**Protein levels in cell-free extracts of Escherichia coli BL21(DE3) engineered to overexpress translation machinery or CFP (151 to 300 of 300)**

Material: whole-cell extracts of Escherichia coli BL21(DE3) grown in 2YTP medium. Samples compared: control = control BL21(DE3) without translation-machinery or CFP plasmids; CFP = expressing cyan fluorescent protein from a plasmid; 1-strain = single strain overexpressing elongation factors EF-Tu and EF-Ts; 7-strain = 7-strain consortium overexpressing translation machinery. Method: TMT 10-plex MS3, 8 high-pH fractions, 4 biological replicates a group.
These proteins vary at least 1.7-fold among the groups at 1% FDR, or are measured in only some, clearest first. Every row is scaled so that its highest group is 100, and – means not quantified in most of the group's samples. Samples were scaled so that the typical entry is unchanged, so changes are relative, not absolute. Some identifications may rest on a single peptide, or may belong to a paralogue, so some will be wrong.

gene	accession	protein	control	CFP	1-strain	7-strain
ECBD_2534	A0A140NAU8	Ribosomal-protein-alanine N-acetyltransferase	97	100	44	52
ECBD_0142	A0A140N649	Aldehyde dehydrogenase (NAD(+))	100	43	46	44
iscS	A0A140N9D5	Cysteine desulfurase IscS	58	69	100	98
ECBD_3060	A0A140N9T2	2,3-dihydroxybenzoate-AMP ligase	50	60	98	100
ECBD_1631	A0A140NAC7	UDP-glucose 6-dehydrogenase	78	100	52	67
ECBD_2837	A0A140N979	Uncharacterized protein	74	43	49	100
ECBD_2375	A0A140NCH2	Oligopeptide/dipeptide ABC transporter, ATPase subunit	100	100	50	52
ECBD_2794	A0A140NBQ0	ABC transporter related	79	100	51	52
ECBD_1489	A0A140N9Z8	Phosphocarrier, HPr family	60	57	100	100
cysN	A0A140N8H0	Sulfate adenylyltransferase subunit 1	100	92	53	60
ECBD_3676	A0A140NG25	Carbon starvation protein CstA	50	49	100	100
glgA	A0A140N490	Glycogen synthase	99	100	52	48
rihA	A0A140NAD8	Pyrimidine-specific ribonucleoside hydrolase RihA	79	100	59	53
ECBD_4218	A0A140SSB4	Thioesterase superfamily protein	100	94	50	65
ECBD_3797	A0A140NEE6	Anaerobic ribonucleoside-triphosphate reductase-activating protein	100	80	42	56
ECBD_0711	A0A140N850	NAD(P)H dehydrogenase (Quinone)	59	56	100	88
ECBD_2935	A0A140NE66	2-oxoglutarate dehydrogenase, E1 subunit	78	100	56	55
ECBD_2795	A0A140NE58	Peptidase T2 asparaginase 2	66	100	58	51
ppk	A0A140N7Q4	Polyphosphate kinase	87	100	57	66
hdfR	A0A140NFQ2	HTH-type transcriptional regulator HdfR	100	81	46	59
ECBD_1338	A0A140N9K5	Flagellar regulator flk	49	59	48	100
cobT	A0A140N8Y1	Nicotinate-nucleotide--dimethylbenzimidazole phosphoribosyltransferase	47	69	100	77
dctA	A0A140N277	C4-dicarboxylate transport protein	100	76	47	48
ygiQ	A0A140N6D4	UPF0313 protein YgiQ	100	94	46	77
ECBD_1491	A0A140N8J0	PTS system, fructose subfamily, IIC subunit	66	57	100	100
dsdA	A0A140N9H2	D-serine dehydratase	65	57	100	78
ECBD_2379	A0A140ND02	Extracellular solute-binding protein family 5	100	80	53	46
ECBD_1043	A0A140N8N9	Ribonucleoside-diphosphate reductase subunit beta	50	57	100	98
ECBD_3008	A0A140N9N3	Uncharacterized protein	100	70	40	46
ECBD_3069	A0A140NCB2	Amino acid adenylation domain protein	54	58	100	100
acpH	A0A140NAB1	Acyl carrier protein phosphodiesterase	39	100	34	40
ECBD_1560	A0A140NAH0	Fructose-bisphosphate aldolase	100	74	43	40
ECBD_3942	A0A140NE55	Periplasmic binding protein/LacI transcriptional regulator	100	42	49	45
fucU	A0A140N901	L-fucose mutarotase	100	66	41	43
ECBD_2776	A0A140N916	Uncharacterized protein	82	100	50	59
hmp	A0A140N6F4	Flavohemoprotein	100	56	49	57
argA	A0A140N6K1	Amino-acid acetyltransferase	100	96	57	70
ycjF	A0A140N8E4	UPF0283 membrane protein YcjF	55	81	100	88
rpoS	A0A140N8H7	RNA polymerase sigma factor RpoS	100	56	45	48
ECBD_2907	A0A140NC03	Beta-galactosidase	54	100	27	38
ECBD_1982	A0A140N9A3	Cyclopropane-fatty-acyl-phospholipid synthase	100	67	60	55
ECBD_2793	A0A140NC34	Extracellular solute-binding protein family 5	93	100	64	55
ECBD_0733	A0A140N473	TonB-system energizer ExbB	69	57	89	100
cysA	A0A140N7J3	Sulfate/thiosulfate import ATP-binding protein CysA	100	89	53	68
ilvC	A0A140NI72	Ketol-acid reductoisomerase (NADP(+))	100	53	71	73
ECBD_0328	A0A140N753	Alpha-1,4 glucan phosphorylase	100	52	82	75
ECBD_1735	A0A140N8N2	Ferritin	79	100	50	43
rsxG	A0A140N6X2	Ion-translocating oxidoreductase complex subunit G	57	70	100	95
ECBD_2934	A0A140NDX4	Dihydrolipoyllysine-residue succinyltransferase component of 2-oxoglutarate dehydrogenase complex	80	100	61	57
ECBD_0718	A0A140N3H1	Transcriptional regulator, XRE family	95	100	45	74
ECBD_4082	A0A140NHQ0	Methylenetetrahydrofolate reductase	100	52	62	65
asnA	A0A140ND59	Aspartate--ammonia ligase	100	51	37	51
ECBD_3505	A0A140NDL0	Pyruvate dehydrogenase E1 component	67	57	100	95
arnT	A0A140NAB6	Undecaprenyl phosphate-alpha-4-amino-4-deoxy-L-arabinose arabinosyl transferase	57	74	100	84
fadB	A0A140SS89	Fatty acid oxidation complex subunit alpha	100	59	66	53
ECBD_3666	A0A140NG13	4-hydroxyphenylacetate degradation bifunctional isomerase/decarboxylase, HpaG1 subunit	70	45	100	74
greB	A0A140N6Q0	Transcription elongation factor GreB	94	100	48	67
ECBD_2524	A0A140NAT9	Flagellar hook protein FlgE	100	60	49	73
garL	A0A140N848	5-keto-4-deoxy-D-glucarate aldolase	100	65	54	53
cysD	A0A140N5X8	Sulfate adenylyltransferase subunit 2	100	86	53	63
nanE	A0A140N5H9	Putative N-acetylmannosamine-6-phosphate 2-epimerase	100	88	61	50
ECBD_2580	A0A140N982	Bifunctional protein PutA	87	100	54	51
dtpA	A0A140NA00	Dipeptide and tripeptide permease A	59	50	100	82
ECBD_2320	A0A140N7P9	Glutamate--putrescine ligase	100	46	61	68
ECBD_3349	A0A140NF36	LUD_dom domain-containing protein	100	87	57	55
ECBD_3918	A0A140NEQ9	Two component transcriptional regulator, winged helix family	82	100	52	61
ECBD_3816	A0A140NEY8	2',3'-cyclic-nucleotide 2'-phosphodiesterase	100	78	59	57
ECBD_0580	A0A140N7T0	Luciferase-like monooxygenase	100	63	50	60
ECBD_4132	A0A140NHU6	Formate dehydrogenase iron-sulfur subunit	74	100	52	54
ECBD_3045	A0A140NCD4	UspA domain protein	64	100	52	54
nanA	A0A140N3N8	N-acetylneuraminate lyase	100	94	72	46
ECBD_1155	A0A140N923	Iron-sulfur cluster assembly scaffold protein IscU	52	66	100	97
ECBD_1227	A0A140N5I2	Malate dehydrogenase (Oxaloacetate-decarboxylating) (NADP(+)), Phosphate acetyltransferase	81	100	61	55
ECBD_1057	A0A140N7B3	4-aminobutyrate aminotransferase	100	63	46	50
ECBD_2745	A0A140N8Y5	Glutaredoxin, GrxA family	42	58	94	100
rlmE	A0A140N5X9	Ribosomal RNA large subunit methyltransferase E	77	100	48	73
gloB	A0A140NBI6	Hydroxyacylglutathione hydrolase	100	46	60	62
ECBD_2370	A0A140NAE0	Protein TonB	55	51	100	88
ECBD_1643	A0A140NAE5	Amino acid permease-associated region	50	56	97	100
lamB	A0A140NEY2	Maltoporin	100	48	44	50
ECBD_2924	A0A140NDW4	Tol-pal system-associated acyl-CoA thioesterase	30	100	36	33
ynfB	A0A140N718	UPF0482 protein YnfB	53	81	100	80
ECBD_3401	A0A140NFA8	Uncharacterized protein	100	57	99	64
ECBD_3332	A0A140NBB5	Alcohol dehydrogenase zinc-binding domain protein	100	58	55	55
ECBD_1906	A0A140N9N9	SmpA/OmlA domain protein	100	76	42	49
dnaK	A0A140NFV3	Chaperone protein DnaK	57	74	100	79
ECBD_2376	A0A140N8M5	Oligopeptide/dipeptide ABC transporter, ATPase subunit	100	99	61	55
ECBD_1417	A0A140NA34	Glycerol-3-phosphate dehydrogenase, anaerobic, C subunit	100	67	52	48
msbA	A0A140NBS6	Lipid A export ATP-binding/permease protein MsbA	56	76	100	84
ECBD_4320	A0A140NHT8	Uncharacterized protein	32	100	64	33
ECBD_0316	A0A140N6N1	Glycerol-3-phosphate dehydrogenase	100	73	56	58
htpG	A0A140ND61	Chaperone protein HtpG	56	81	100	81
pepE	A0A140SS53	Peptidase E	100	76	50	46
ECBD_0728	A0A140N3I5	2,5-didehydrogluconate reductase	100	64	60	52
ECBD_2714	A0A140NBD4	Cold-shock DNA-binding domain protein	100	80	33	50
ECBD_4003	A0A140NEB1	Binding-protein-dependent transport systems inner membrane component	100	51	52	51
ECBD_1509	A0A140NAC2	ABC transporter related	100	64	45	46
ECBD_0741	A0A140N877	Hydrogenase (NiFe) small subunit HydA	78	100	55	67
ECBD_2729	A0A140NDG1	Putative lipoprotein	100	86	61	56
ECBD_3296	A0A140NCZ7	Taurine ABC transporter, periplasmic binding protein	95	100	58	60
dtpB	A0A140N6G6	Dipeptide and tripeptide permease B	100	80	51	53
ECBD_1047	A0A140N7A6	Uncharacterized protein	100	61	57	53
ECBD_1502	A0A140N879	Amino acid permease-associated region	67	57	100	98
ECBD_3919	A0A140NH97	Histidine kinase	56	86	100	99
lldD	A0A140N3Q3	L-lactate dehydrogenase	74	54	100	96
fadJ	A0A140N5R8	Fatty acid oxidation complex subunit alpha	100	79	59	55
ECBD_3537	A0A140NDN8	Transcriptional regulator, LacI family	90	100	58	64
fucI	A0A140N420	L-fucose isomerase	100	51	100	76
lnt	A0A140NEQ7	Apolipoprotein N-acyltransferase	52	74	100	85
ECBD_1740	A0A140NAP3	L-arabinose-binding periplasmic protein	100	48	44	49
ECBD_2316	A0A140NAS6	FAD dependent oxidoreductase	100	53	65	76
ECBD_1592	A0A140NA93	Integral membrane protein TerC	58	94	98	100
ibpA	A0A140N1Q5	Small heat shock protein IbpA	44	95	100	79
yafD	A0A140NFW2	UPF0294 protein YafD	79	100	52	65
ECBD_0657	A0A140N5N2	Uncharacterized protein	98	100	52	68
fdhD	A0A140NFW6	Sulfur carrier protein FdhD	54	58	66	100
ECBD_2644	A0A140NB70	Mammalian cell entry related domain protein	52	66	72	100
rbsA	A0A140N5T4	Ribose import ATP-binding protein RbsA	100	50	42	51
ECBD_1135	A0A140N904	Tetratricopeptide TPR_2 repeat protein	100	62	57	50
ECBD_4172	A0A140NFF9	Uncharacterized protein	100	73	45	80
ECBD_0099	A0A140NA59	Insertion element protein	83	100	55	74
ECBD_2226	A0A140N7G6	DUF218 domain-containing protein	82	100	52	90
ECBD_3876	A0A140NF50	Succinate dehydrogenase iron-sulfur subunit	100	58	46	43
argR	A0A140N762	Arginine repressor	100	81	53	65
ECBD_1857	A0A140NBI8	YbaK/prolyl-tRNA synthetase associated region	91	100	54	66
ECBD_1136	A0A140N593	Periplasmic binding protein/LacI transcriptional regulator	100	54	50	45
ECBD_2400	A0A140NAH1	DsrE family protein	98	100	57	67
glgX	A0A140N4S2	Glycogen debranching enzyme	79	100	57	60
ECBD_2038	A0A140N7Q7	Two component transcriptional regulator, winged helix family	79	100	55	79
tatE	A0A140NCQ8	Probable Sec-independent protein translocase protein TatE	100	80	57	66
ECBD_0913	A0A140N8P9	Uncharacterized protein	100	66	57	58
emtA	A0A140ND55	Endo-type membrane-bound lytic murein transglycosylase A	51	62	100	80
ECBD_0734	A0A140N6E3	TonB system transport protein ExbD	56	50	77	100
ECBD_1085	A0A140N8U6	Phospho-2-dehydro-3-deoxyheptonate aldolase	100	72	50	65
ECBD_0719	A0A140N5A7	Extracellular solute-binding protein family 5	49	100	81	63
argB	A0A140NEG9	Acetylglutamate kinase	100	70	49	58
ECBD_0745	A0A140N643	Hydrogenase expression/formation protein	55	78	100	87
ECBD_2578	A0A140ND82	Sodium/proline symporter	100	69	57	56
ECBD_1480	A0A140N671	Extracellular solute-binding protein family 5	56	100	78	78
ECBD_3539	A0A140ND39	Acetolactate synthase	100	65	55	49
ECBD_2152	A0A140N984	Extracellular solute-binding protein family 5	100	92	56	58
cysC	A0A140N8V9	Adenylyl-sulfate kinase	93	100	52	57
ECBD_2783	A0A140NBP0	Transcriptional regulator, DeoR family	61	78	49	100
ybeY	A0A140NCN1	Endoribonuclease YbeY	56	85	95	100
ECBD_3896	A0A140NF71	Transcriptional regulator, TetR family	97	100	54	70
nrdR	A0A140NCB5	Transcriptional repressor NrdR	68	100	56	60
ybeD	A0A140NE54	UPF0250 protein YbeD	75	100	66	57
ECBD_3061	A0A140NBT1	Isochorismate synthase	58	60	94	100
rpmG	A0A140N5Z7	50S ribosomal protein L33	54	79	100	97
ECBD_3164	A0A140NCP3	Thioredoxin domain protein	58	71	82	100